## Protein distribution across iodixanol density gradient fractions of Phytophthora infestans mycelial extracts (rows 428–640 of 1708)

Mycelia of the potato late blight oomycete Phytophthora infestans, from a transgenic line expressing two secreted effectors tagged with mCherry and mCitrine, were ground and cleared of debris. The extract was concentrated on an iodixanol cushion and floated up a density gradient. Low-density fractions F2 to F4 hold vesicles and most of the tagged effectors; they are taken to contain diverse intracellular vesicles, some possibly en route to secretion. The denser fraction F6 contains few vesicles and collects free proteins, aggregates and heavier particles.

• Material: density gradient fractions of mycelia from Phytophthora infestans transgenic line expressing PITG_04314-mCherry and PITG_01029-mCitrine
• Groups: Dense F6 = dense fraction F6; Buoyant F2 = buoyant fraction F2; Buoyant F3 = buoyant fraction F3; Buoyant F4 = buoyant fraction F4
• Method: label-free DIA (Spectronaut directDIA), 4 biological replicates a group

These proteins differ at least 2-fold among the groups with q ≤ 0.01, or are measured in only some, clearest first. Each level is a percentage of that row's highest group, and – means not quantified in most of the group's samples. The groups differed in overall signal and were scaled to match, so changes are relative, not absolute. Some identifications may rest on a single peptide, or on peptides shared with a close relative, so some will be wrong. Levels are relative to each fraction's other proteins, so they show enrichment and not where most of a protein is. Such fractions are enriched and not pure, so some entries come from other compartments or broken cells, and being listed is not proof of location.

| symbol | protein id | protein | Dense F6 | Buoyant F2 | Buoyant F3 | Buoyant F4 |
| --- | --- | --- | --- | --- | --- | --- |
| PITG_01580 | transcript=PITG_01580-t26_1 | conserved hypothetical protein | 4 | 39 | 46 | 100 |
| PITG_18712 | transcript=PITG_18712-t26_1 | conserved hypothetical protein | 100 | 7 | 9 | 18 |
| PITG_15771 | transcript=PITG_15771-t26_1 | hsp70-like protein | 12 | 41 | 84 | 100 |
| PITG_09430 | transcript=PITG_09430-t26_1 | trafficking protein particle complex subunit 2, putative | 8 | 91 | 100 | 76 |
| PITG_07914 | transcript=PITG_07914-t26_1 | synaptobrevin-like protein | 8 | 100 | 77 | 42 |
| PITG_04958 | transcript=PITG_04958-t26_1 | coatomer subunit beta' | 100 | 13 | 20 | 25 |
| PITG_05672 | transcript=PITG_05672-t26_1 | conserved hypothetical protein | 9 | 38 | 71 | 100 |
| PITG_06381 | transcript=PITG_06381-t26_1 | hypothetical protein | 10 | 59 | 100 | 90 |
| PITG_05617 | transcript=PITG_05617-t26_1 | UDP-glucose 4-epimerase, putative | 7 | 40 | 78 | 100 |
| PITG_17716 | transcript=PITG_17716-t26_1 | voltage-dependent anion-selective channel protein, putative | 9 | 49 | 92 | 100 |
| PITG_01604 | transcript=PITG_01604-t26_1 | serine palmitoyltransferase, putative | 10 | 49 | 82 | 100 |
| PITG_06868 | transcript=PITG_06868-t26_1 | RNA-binding protein, putative | 100 | 13 | 15 | 22 |
| PITG_10862 | transcript=PITG_10862-t26_1 | cytochrome c oxidase assembly protein COX11, mitochondrial precursor | 7 | 71 | 73 | 100 |
| PITG_07017 | transcript=PITG_07017-t26_1 | conserved hypothetical protein | 100 | 14 | 17 | 25 |
| PITG_08346 | transcript=PITG_08346-t26_1 | carbohydrate-binding protein, putative | 100 | 14 | 15 | 24 |
| PITG_13500 | transcript=PITG_13500-t26_1 | 40S ribosomal protein S4 | 100 | 13 | 15 | 19 |
| PITG_05545 | transcript=PITG_05545-t26_1 | conserved hypothetical protein | 100 | 5 | 7 | 9 |
| PITG_16666 | transcript=PITG_16666-t26_1 | conserved hypothetical protein | 5 | 73 | 88 | 100 |
| PITG_21596 | transcript=PITG_21596-t26_1 | actin-related protein 2/3 complex subunit, putative | 100 | 23 | 10 | 8 |
| PITG_14641 | transcript=PITG_14641-t26_1 | glutathione peroxidase, putative | 9 | 41 | 67 | 100 |
| PITG_02696 | transcript=PITG_02696-t26_1 | vacuolar protein sorting-associated protein, putative | 7 | 36 | 62 | 100 |
| PITG_02467 | transcript=PITG_02467-t26_1 | translocation protein SEC63 | 10 | 37 | 80 | 100 |
| PITG_03644 | transcript=PITG_03644-t26_1 | Rab8 family GTPase, putative | 4 | 100 | 64 | 42 |
| PITG_12225 | transcript=PITG_12225-t26_1 | nucleolar complex protein 3 | 100 | 6 | 8 | 16 |
| PITG_13300 | transcript=PITG_13300-t26_1 | RNA-binding protein NOB1 | 100 | 16 | 11 | 12 |
| PITG_02853 | transcript=PITG_02853-t26_1 | 3,2-trans-enoyl-CoA isomerase, mitochondrial precursor | 100 | 15 | 18 | 20 |
| PITG_10068 | transcript=PITG_10068-t26_1 | polycomb-like protein | 100 | 9 | 14 | 22 |
| PITG_09563 | transcript=PITG_09563-t26_1 | 40S ribosomal protein S9-1 | 100 | 14 | 15 | 19 |
| PITG_15149 | transcript=PITG_15149-t26_1 | conserved hypothetical protein | 6 | 100 | 94 | 62 |
| PITG_02718 | transcript=PITG_02718-t26_1 | conserved hypothetical protein | 100 | 10 | 9 | 11 |
| PITG_15407 | transcript=PITG_15407-t26_1 | ribosomal protein L34 | 100 | 5 | 7 | 7 |
| PITG_11913 | transcript=PITG_11913-t26_1 | heat shock cognate 70 kDa protein | 100 | 15 | 16 | 19 |
| PITG_13831 | transcript=PITG_13831-t26_1 | tryptophanyl-tRNA synthetase | 100 | 17 | 15 | 13 |
| PITG_08715 | transcript=PITG_08715-t26_1 | conserved hypothetical protein | 5 | 26 | 65 | 100 |
| PITG_00867 | transcript=PITG_00867-t26_1 | conserved hypothetical protein | 100 | 19 | 15 | 17 |
| PITG_00291 | transcript=PITG_00291-t26_1 | scavenger mRNA-decapping enzyme DcpS, putative | 5 | 50 | 75 | 100 |
| PITG_03768 | transcript=PITG_03768-t26_1 | 50S ribosomal protein L4 | 100 | 12 | 21 | 20 |
| PITG_01181 | transcript=PITG_01181-t26_1 | conserved hypothetical protein | 100 | 24 | 15 | 13 |
| PITG_04959 | transcript=PITG_04959-t26_1 | conserved hypothetical protein | 6 | 70 | 72 | 100 |
| PITG_08032 | transcript=PITG_08032-t26_1 | P-type ATPase (P-ATPase) Superfamily | 4 | 35 | 68 | 100 |
| PITG_08704 | transcript=PITG_08704-t26_1 | fatty acid desaturase, putative | 9 | 28 | 52 | 100 |
| PITG_14939 | transcript=PITG_14939-t26_1 | glucosidase, putative | 8 | 41 | 74 | 100 |
| PITG_09722 | transcript=PITG_09722-t26_1 | thioredoxin H-type | 8 | 40 | 79 | 100 |
| PITG_22839 | transcript=PITG_22839-t26_1 | nuclear mitotic apparatus protein, putative | 100 | 13 | 16 | 22 |
| PITG_19868 | transcript=PITG_19868-t26_1 | tRNA-dihydrouridine synthase, putative | 100 | 6 | 5 | 7 |
| PITG_04747 | transcript=PITG_04747-t26_1 | conserved hypothetical protein | 100 | 14 | 16 | 23 |
| PITG_03614 | transcript=PITG_03614-t26_1 | signal recognition particle receptor subunit alpha | 9 | 41 | 68 | 100 |
| PITG_19055 | transcript=PITG_19055-t26_1 | conserved hypothetical protein | 100 | 10 | 10 | 16 |
| PITG_15358 | transcript=PITG_15358-t26_1 | calreticulin precursor | 11 | 43 | 96 | 100 |
| PITG_18707 | transcript=PITG_18707-t26_1 | glycerol-3-phosphate O-acyltransferase, putative | 10 | 41 | 74 | 100 |
| PITG_03150 | transcript=PITG_03150-t26_1 | proteasome subunit alpha type-3, putative | 100 | 23 | 12 | 8 |
| PITG_11857 | transcript=PITG_11857-t26_1 | C2 domain-containing protein, putative | 9 | 100 | 37 | 21 |
| PITG_02339 | transcript=PITG_02339-t26_1 | 26S proteasome non-ATPase regulatory subunit 12, putative | 100 | 16 | 13 | 12 |
| PITG_22848 | transcript=PITG_22848-t26_1 | Crinkler (CRN) family protein | 100 | 11 | 13 | 11 |
| PITG_16344 | transcript=PITG_16344-t26_1 | conserved hypothetical protein | 100 | 15 | 12 | 15 |
| PITG_16359 | transcript=PITG_16359-t26_1 | UTP-glucose-1-phosphate uridylyltransferase | 100 | 9 | 8 | 11 |
| PITG_01963 | transcript=PITG_01963-t26_1 | conserved hypothetical protein | 5 | 51 | 78 | 100 |
| PITG_03873 | transcript=PITG_03873-t26_1 | rab GDP dissociation inhibitor alpha | 14 | 100 | 35 | 16 |
| PITG_15834 | transcript=PITG_15834-t26_1 | transmembrane protein, putative | 12 | 37 | 76 | 100 |
| PITG_05405 | transcript=PITG_05405-t26_1 | arginyl-tRNA synthetase, putative | 100 | 19 | 13 | 11 |
| PITG_00189 | transcript=PITG_00189-t26_1 | conserved hypothetical protein | 10 | 100 | 55 | 23 |
| PITG_07230 | transcript=PITG_07230-t26_1 | HECT E3 ubiquitin ligase, putative | 100 | 9 | 9 | 23 |
| PITG_02579 | transcript=PITG_02579-t26_1 | enoyl-CoA hydratase/isomerase family, putative | 100 | 14 | 20 | 23 |
| PITG_11111 | transcript=PITG_11111-t26_1 | leucyl-tRNA synthetase, cytoplasmic, putative | 100 | 22 | 16 | 16 |
| PITG_01354 | transcript=PITG_01354-t26_1 | conserved hypothetical protein | 100 | 9 | 14 | 23 |
| PITG_11152 | transcript=PITG_11152-t26_1 | conserved hypothetical protein | 10 | 61 | 100 | 97 |
| PITG_10028 | transcript=PITG_10028-t26_1 | serine palmitoyltransferase, putative | 10 | 47 | 91 | 100 |
| PITG_13728 | transcript=PITG_13728-t26_1 | NADH dehydrogenase | 14 | 89 | 98 | 100 |
| PITG_11127 | transcript=PITG_11127-t26_1 | coatomer subunit delta, putative | 100 | 15 | 22 | 29 |
| PITG_09440 | transcript=PITG_09440-t26_1 | conserved hypothetical protein | 9 | 69 | 85 | 100 |
| PITG_04333 | transcript=PITG_04333-t26_1 | 3-oxo-5-alpha-steroid 4-dehydrogenase, putative | 9 | 49 | 88 | 100 |
| PITG_07974 | transcript=PITG_07974-t26_1 | conserved hypothetical protein | 8 | 78 | 100 | 97 |
| PITG_05448 | transcript=PITG_05448-t26_1 | conserved hypothetical protein | 100 | 7 | 7 | 10 |
| PITG_12684 | transcript=PITG_12684-t26_1 |  | 5 | 87 | 100 | 92 |
| PITG_06281 | transcript=PITG_06281-t26_1 | conserved hypothetical protein | 4 | 38 | 87 | 100 |
| PITG_18713 | transcript=PITG_18713-t26_1 | Rab6 family GTPase, putative | 7 | 79 | 100 | 63 |
| PITG_08565 | transcript=PITG_08565-t26_1 | conserved hypothetical protein | 14 | 80 | 100 | 86 |
| PITG_19179 | transcript=PITG_19179-t26_1 | mitochondrial import receptor subunit TOM70, putative | 13 | 58 | 81 | 100 |
| PITG_14008 | transcript=PITG_14008-t26_1 | conserved hypothetical protein | 100 | 14 | 13 | 17 |
| PITG_09434 | transcript=PITG_09434-t26_1 | conserved hypothetical protein | 7 | 35 | 65 | 100 |
| PITG_11158 | transcript=PITG_11158-t26_1 | pre-mRNA-splicing factor SYF1-like protein | 100 | 11 | 16 | 28 |
| PITG_03252 | transcript=PITG_03252-t26_1 | alpha-soluble NSF attachment protein, putative | 15 | 100 | 46 | 27 |
| PITG_20193 | transcript=PITG_20193-t26_1 | Rab5 family GTPase, putative | 4 | 100 | 61 | 37 |
| PITG_01271 | transcript=PITG_01271-t26_1 | protein kinase, putative | 100 | 18 | 13 | 16 |
| PITG_11923 | transcript=PITG_11923-t26_1 | mitochondrial 39-S ribosomal protein L47, putative | 100 | 13 | 20 | 21 |
| PITG_03028 | transcript=PITG_03028-t26_1 | pre-mRNA-splicing factor SF2 | 100 | 13 | 10 | 10 |
| PITG_04115 | transcript=PITG_04115-t26_1 | conserved hypothetical protein | 100 | 5 | 8 | 14 |
| PITG_00997 | transcript=PITG_00997-t26_1 | conserved hypothetical protein | 8 | 79 | 90 | 100 |
| PITG_02593 | transcript=PITG_02593-t26_1 | U3 small nucleolar ribonucleoprotein, putative | 100 | 14 | 15 | 20 |
| PITG_03392 | transcript=PITG_03392-t26_1 | Rab1 family GTPase (PiYpt1) | 9 | 100 | 92 | 61 |
| PITG_20901 | transcript=PITG_20901-t26_1 | voltage-dependent anion-selective channel protein, putative | 10 | 48 | 83 | 100 |
| PITG_17240 | transcript=PITG_17240-t26_1 | eukaryotic translation initiation factor 3 subunit E-interacting protein, putative | 100 | 16 | 17 | 21 |
| PITG_18421 | transcript=PITG_18421-t26_1 | large subunit GTPase 1 | 100 | 14 | 15 | 16 |
| PITG_16810 | transcript=PITG_16810-t26_1 | conserved hypothetical protein | 100 | 6 | 12 | 16 |
| PITG_18100 | transcript=PITG_18100-t26_1 | conserved hypothetical protein | 100 | 15 | 15 | 13 |
| PITG_20775 | transcript=PITG_20775-t26_1 | adenylate kinase, putative | 11 | 95 | 100 | 84 |
| PITG_08234 | transcript=PITG_08234-t26_1 | DnaJ subfamily C member 2 protein | 100 | 14 | 14 | 16 |
| PITG_03759 | transcript=PITG_03759-t26_1 | conserved hypothetical protein | 11 | 43 | 69 | 100 |
| PITG_06430 | transcript=PITG_06430-t26_1 | conserved hypothetical protein | 12 | 88 | 100 | 85 |
| PITG_00633 | transcript=PITG_00633-t26_1 | proteasome subunit alpha type-7, threonine protease family T01A, putative | 100 | 26 | 15 | 9 |
| PITG_13750 | transcript=PITG_13750-t26_1 | conserved hypothetical protein | 100 | 11 | 14 | 15 |
| PITG_16021 | transcript=PITG_16021-t26_1 | conserved hypothetical protein | 14 | 100 | 46 | 29 |
| PITG_20718 | transcript=PITG_20718-t26_1 | conserved hypothetical protein | 100 | 18 | 15 | 20 |
| PITG_01447 | transcript=PITG_01447-t26_1 | serine protease family S10, putative | 7 | 64 | 100 | 99 |
| PITG_02277 | transcript=PITG_02277-t26_1 | cyclopropane-fatty-acyl-phospholipid synthase | 11 | 49 | 91 | 100 |
| PITG_06821 | transcript=PITG_06821-t26_1 | eukaryotic initiation factor 4E, putative | 100 | 14 | 11 | 16 |
| PITG_18545 | transcript=PITG_18545-t26_1 | tetrahydrofolate dehydrogenase | 100 | 13 | 11 | 12 |
| PITG_19008 | transcript=PITG_19008-t26_1 | nascent polypeptide-associated complex subunit alpha-like protein, putative | 100 | 16 | 13 | 14 |
| PITG_10883 | transcript=PITG_10883-t26_1 | 26S proteasome non-ATPase regulatory subunit, putative | 100 | 19 | 8 | 12 |
| PITG_16118 | transcript=PITG_16118-t26_1 | conserved hypothetical protein | 100 | 14 | 16 | 22 |
| PITG_22743 | transcript=PITG_22743-t26_1 | dihydrolipoyllysine-residue succinyltransferase component of 2-oxoglutarate dehydrogenase complex, putative | 100 | 11 | 16 | 13 |
| PITG_07890 | transcript=PITG_07890-t26_1 | conserved hypothetical protein | 100 | 11 | 10 | 18 |
| PITG_10031 | transcript=PITG_10031-t26_1 | lysosomal alpha-mannosidase, putative | 10 | 54 | 100 | 80 |
| PITG_02483 | transcript=PITG_02483-t26_1 | 3-ketodihydrosphingosine reductase, putative | 10 | 48 | 84 | 100 |
| PITG_10442 | transcript=PITG_10442-t26_1 | conserved hypothetical protein | 100 | 8 | 10 | 12 |
| PITG_09512 | transcript=PITG_09512-t26_1 | prohibitin-2 | 8 | 54 | 81 | 100 |
| PITG_03956 | transcript=PITG_03956-t26_1 | conserved hypothetical protein | 100 | 16 | 17 | 22 |
| PITG_01756 | transcript=PITG_01756-t26_1 | negative elongation factor, putative | 100 | 11 | 14 | 21 |
| PITG_18104 | transcript=PITG_18104-t26_1 | conserved hypothetical protein | 100 | 11 | 10 | 11 |
| PITG_00014 | transcript=PITG_00014-t26_1 | 26S proteasome non-ATPase regulatory subunit 13, putative | 100 | 16 | 19 | 15 |
| PITG_14608 | transcript=PITG_14608-t26_1 | 39S ribosomal protein L24, mitochondrial, putative | 100 | 16 | 19 | 18 |
| PITG_10146 | transcript=PITG_10146-t26_1 | 40S ribosomal protein S2 | 100 | 8 | 9 | 11 |
| PITG_08440 | transcript=PITG_08440-t26_1 | tRNA (uracil-5-)-methyltransferase | 100 | 37 | 22 | 12 |
| PITG_07821 | transcript=PITG_07821-t26_1 | ATP-dependent RNA helicase, putative | 100 | 13 | 18 | 33 |
| PITG_13056 | transcript=PITG_13056-t26_1 | Mitochondrial Carrier (MC) Family | 7 | 49 | 70 | 100 |
| PITG_03845 | transcript=PITG_03845-t26_1 | conserved hypothetical protein | 3 | 100 | 62 | 49 |
| PITG_11215 | transcript=PITG_11215-t26_1 | DnaJ subfamily C protein | 100 | 40 | 19 | 16 |
| PITG_15466 | transcript=PITG_15466-t26_1 | serine protease family S33, putative | 8 | 100 | 27 | 10 |
| PITG_11060 | transcript=PITG_11060-t26_1 | conserved hypothetical protein | 9 | 30 | 100 | 44 |
| PITG_01680 | transcript=PITG_01680-t26_1 | RNA-binding protein PNO1-like protein | 100 | 8 | 7 | 12 |
| PITG_13683 | transcript=PITG_13683-t26_1 | NADH dehydrogenase flavoprotein 2, mitochondrial precursor | 11 | 83 | 84 | 100 |
| PITG_01070 | transcript=PITG_01070-t26_1 | conserved hypothetical protein | 8 | 29 | 77 | 100 |
| PITG_09006 | transcript=PITG_09006-t26_1 | conserved hypothetical protein | 100 | 28 | 19 | 14 |
| PITG_09506 | transcript=PITG_09506-t26_1 | 30S ribosomal protein S5, putative | 100 | 9 | 11 | 15 |
| PITG_03156 | transcript=PITG_03156-t26_1 | pre-rRNA-processing protein TSR1 | 100 | 13 | 12 | 15 |
| PITG_19557 | transcript=PITG_19557-t26_1 | putative dolichyl-diphosphooligosaccharide-protein glycosyltransferase 48kD subunit | 9 | 39 | 71 | 100 |
| PITG_00165 | transcript=PITG_00165-t26_1 | conserved hypothetical protein | 100 | 15 | 18 | 19 |
| PITG_02427 | transcript=PITG_02427-t26_1 | conserved hypothetical protein | 6 | 46 | 85 | 100 |
| PITG_10819 | transcript=PITG_10819-t26_1 | midasin-like protein | 100 | 12 | 15 | 19 |
| PITG_10169 | transcript=PITG_10169-t26_1 | 26S protease regulatory subunit 7 | 100 | 21 | 16 | 17 |
| PITG_11789 | transcript=PITG_11789-t26_1 | conserved hypothetical protein | 16 | 100 | 87 | 64 |
| PITG_07744 | transcript=PITG_07744-t26_1 | DEAD/DEAH box RNA helicase, putative | 100 | 14 | 18 | 25 |
| PITG_05326 | transcript=PITG_05326-t26_1 | Poly(A) polymerase, putative | 100 | 9 | 11 | 15 |
| PITG_06108 | transcript=PITG_06108-t26_1 | dihydrolipoyllysine-residue acetyltransferase component of pyruvate dehydrogenase complex, putative | 100 | 16 | 22 | 24 |
| PITG_13391 | transcript=PITG_13391-t26_1 | trans-acting enoyl reductase, putative | 6 | 65 | 96 | 100 |
| PITG_05366 | transcript=PITG_05366-t26_1 | branchpoint-bridging protein, putative | 100 | 13 | 14 | 18 |
| PITG_08454 | transcript=PITG_08454-t26_1 | conserved hypothetical protein | 100 | 12 | 13 | 20 |
| PITG_08579 | transcript=PITG_08579-t26_1 | isoleucyl-tRNA synthetase | 100 | 21 | 16 | 17 |
| PITG_11143 | transcript=PITG_11143-t26_1 | AP-1 complex subunit gamma-1 | 100 | 16 | 21 | 23 |
| PITG_08777 | transcript=PITG_08777-t26_1 | conserved hypothetical protein | 100 | 10 | 9 | 25 |
| PITG_12839 | transcript=PITG_12839-t26_1 | conserved hypothetical protein | 100 | 9 | 21 | 27 |
| PITG_06771 | transcript=PITG_06771-t26_1 | 40S ribosomal protein S24, putative | 100 | 19 | 23 | 25 |
| PITG_01654 | transcript=PITG_01654-t26_1 | Delta(5) fatty acid desaturase, putative | 11 | 40 | 72 | 100 |
| PITG_00632 | transcript=PITG_00632-t26_1 | dolichyl-diphosphooligosaccharide-protein glycosyltransferase subunit STT3A, putative | 10 | 33 | 71 | 100 |
| PITG_19065 | transcript=PITG_19065-t26_1 | pyridine nucleotide-disulphide oxidoreductase, putative | 100 | 15 | 19 | 24 |
| PITG_21393 | transcript=PITG_21393-t26_1 | eukaryotic translation initiation factor 3 subunit A, putative | 100 | 15 | 18 | 26 |
| PITG_16792 | transcript=PITG_16792-t26_1 | nucleolar GTP-binding protein 2 | 100 | 17 | 20 | 29 |
| PITG_02564 | transcript=PITG_02564-t26_1 | exosome complex exonuclease RRP6-like protein | 100 | 9 | 12 | 15 |
| PITG_11998 | transcript=PITG_11998-t26_1 | chromatin modification-related protein EAF3, putative | 100 | 8 | 11 | 21 |
| PITG_12162 | transcript=PITG_12162-t26_1 | RNA-binding protein, putative | 100 | 10 | 15 | 23 |
| PITG_11712 | transcript=PITG_11712-t26_1 | neutral alpha-glucosidase, putative | 14 | 41 | 80 | 100 |
| PITG_09526 | transcript=PITG_09526-t26_1 | transcription factor BTF3-like protein | 100 | 20 | 18 | 17 |
| PITG_11965 | transcript=PITG_11965-t26_1 | conserved hypothetical protein | 9 | 37 | 71 | 100 |
| PITG_17257 | transcript=PITG_17257-t26_1 | carbohydrate esterase, putative | 18 | 60 | 100 | 89 |
| PITG_18498 | transcript=PITG_18498-t26_1 | conserved hypothetical protein | 100 | 14 | 18 | 27 |
| PITG_07644 | transcript=PITG_07644-t26_1 | replication factor C subunit 1 | 100 | 12 | 18 | 25 |
| PITG_17069 | transcript=PITG_17069-t26_1 | coatomer protein complex, putative | 100 | 17 | 27 | 37 |
| PITG_19814 | transcript=PITG_19814-t26_1 | conserved hypothetical protein | 14 | 81 | 100 | 96 |
| PITG_17599 | transcript=PITG_17599-t26_1 | poly | 100 | 9 | 9 | 15 |
| PITG_15526 | transcript=PITG_15526-t26_1 | ATP synthase subunit O, putative | 12 | 100 | 76 | 69 |
| PITG_20585 | transcript=PITG_20585-t26_1 | AhpC/TSA family Redoxin, putative | 100 | 10 | 9 | 14 |
| PITG_18014 | transcript=PITG_18014-t26_1 | conserved hypothetical protein | 100 | 14 | 16 | 28 |
| PITG_17157 | transcript=PITG_17157-t26_1 | conserved hypothetical protein | 100 | 14 | 14 | 21 |
| PITG_09242 | transcript=PITG_09242-t26_1 | conserved hypothetical protein | 100 | 15 | 15 | 17 |
| PITG_14181 | transcript=PITG_14181-t26_1 | long-chain fatty acid transporter, putative | 14 | 43 | 69 | 100 |
| PITG_11729 | transcript=PITG_11729-t26_1 | conserved hypothetical protein | 8 | 36 | 73 | 100 |
| PITG_08332 | transcript=PITG_08332-t26_1 | conserved hypothetical protein | 9 | 51 | 100 | 89 |
| PITG_05445 | transcript=PITG_05445-t26_1 | RNA 3'-terminal phosphate cyclase, putative | 100 | 11 | 11 | 22 |
| PITG_07354 | transcript=PITG_07354-t26_1 | acylamino-acid-releasing enzyme | 100 | 60 | 21 | 12 |
| PITG_06741 | transcript=PITG_06741-t26_1 | conserved hypothetical protein | 15 | 100 | 89 | 81 |
| PITG_18304 | transcript=PITG_18304-t26_1 | conserved hypothetical protein | 100 | 22 | 17 | 8 |
| PITG_14462 | transcript=PITG_14462-t26_1 | AP-1 complex subunit mu, putative | 100 | 12 | 18 | 26 |
| PITG_02557 | transcript=PITG_02557-t26_1 | tRNA-dihydrouridine synthase 3 | 100 | 17 | 12 | 13 |
| PITG_07234 | transcript=PITG_07234-t26_1 | ligatin, putative | 100 | 13 | 12 | 15 |
| PITG_17035 | transcript=PITG_17035-t26_1 | conserved hypothetical protein | 13 | 74 | 89 | 100 |
| PITG_08045 | transcript=PITG_08045-t26_1 | dimethyladenosine transferase | 100 | 9 | 14 | 15 |
| PITG_07342 | transcript=PITG_07342-t26_1 | conserved hypothetical protein | 12 | 100 | 55 | 86 |
| PITG_10445 | transcript=PITG_10445-t26_1 | DNA-directed RNA polymerase I, II, and III subunit RPABC1, putative | 100 | 18 | 21 | 26 |
| PITG_06815 | transcript=PITG_06815-t26_1 | NADH dehydrogenase flavoprotein 1, mitochondrial precursor | 12 | 80 | 100 | 93 |
| PITG_07671 | transcript=PITG_07671-t26_1 | NADP-specific glutamate dehydrogenase, putative | 100 | 11 | 12 | 13 |
| PITG_01797 | transcript=PITG_01797-t26_1 | 26S protease regulatory subunit 6A-A | 100 | 18 | 12 | 13 |
| PITG_14108 | transcript=PITG_14108-t26_1 | conserved hypothetical protein | 8 | 88 | 100 | 84 |
| PITG_12483 | transcript=PITG_12483-t26_1 | eukaryotic translation initiation factor 3, putative | 100 | 17 | 19 | 22 |
| PITG_00648 | transcript=PITG_00648-t26_1 | periodic tryptophan protein, putative | 100 | 9 | 8 | 8 |
| PITG_15252 | transcript=PITG_15252-t26_1 | conserved hypothetical protein | 100 | 36 | 14 | 9 |
| PITG_07884 | transcript=PITG_07884-t26_1 | XTP3-transactivated gene A protein | 100 | 7 | 11 | 11 |
| PITG_01896 | transcript=PITG_01896-t26_1 | conserved hypothetical protein | 100 | 6 | 12 | 16 |
| PITG_14397 | transcript=PITG_14397-t26_1 | proliferating cell nuclear antigen | 100 | 41 | 22 | 14 |
| PITG_04644 | transcript=PITG_04644-t26_1 | mRNA cap guanine-N7 methyltransferase, putative | 100 | 9 | 12 | 12 |
| PITG_10735 | transcript=PITG_10735-t26_1 | conserved hypothetical protein | 100 | 10 | 7 | 19 |
| PITG_05501 | transcript=PITG_05501-t26_1 | Non-selective Cation Channel-2 (NSCC2) Family | 12 | 44 | 73 | 100 |
| PITG_04862 | transcript=PITG_04862-t26_1 | RNA binding protein, putative | 100 | 17 | 13 | 15 |
| PITG_02055 | transcript=PITG_02055-t26_1 | conserved hypothetical protein | 100 | 18 | 12 | 11 |
| PITG_02854 | transcript=PITG_02854-t26_1 | aspartate-semialdehyde dehydrogenase, putative | 12 | 56 | 71 | 100 |
| PITG_02560 | transcript=PITG_02560-t26_1 | tRNA (cytosine-5-)-methyltransferase NSUN2-like protein | 100 | 15 | 17 | 28 |
| PITG_15089 | transcript=PITG_15089-t26_1 | ribosomal protein S6 kinase, putative | 100 | 12 | 10 | 12 |
| PITG_16366 | transcript=PITG_16366-t26_1 | conserved hypothetical protein | 9 | 41 | 72 | 100 |
| PITG_17683 | transcript=PITG_17683-t26_1 | conserved hypothetical protein | 8 | 37 | 72 | 100 |
| PITG_04382 | transcript=PITG_04382-t26_1 | 50S ribosomal protein L27 | 100 | 12 | 15 | 20 |
| PITG_01044 | transcript=PITG_01044-t26_1 | DNA repair protein RAD50, putative | 100 | 8 | 11 | 22 |
| PITG_08447 | transcript=PITG_08447-t26_1 | exonuclease, putative | 100 | 12 | 12 | 57 |
| PITG_03850 | transcript=PITG_03850-t26_1 | conserved hypothetical protein | 14 | 100 | 41 | 34 |
| PITG_08173 | transcript=PITG_08173-t26_1 | DNA-directed RNA polymerase III subunit 127.6 kDa polypeptide | 100 | 13 | 13 | 20 |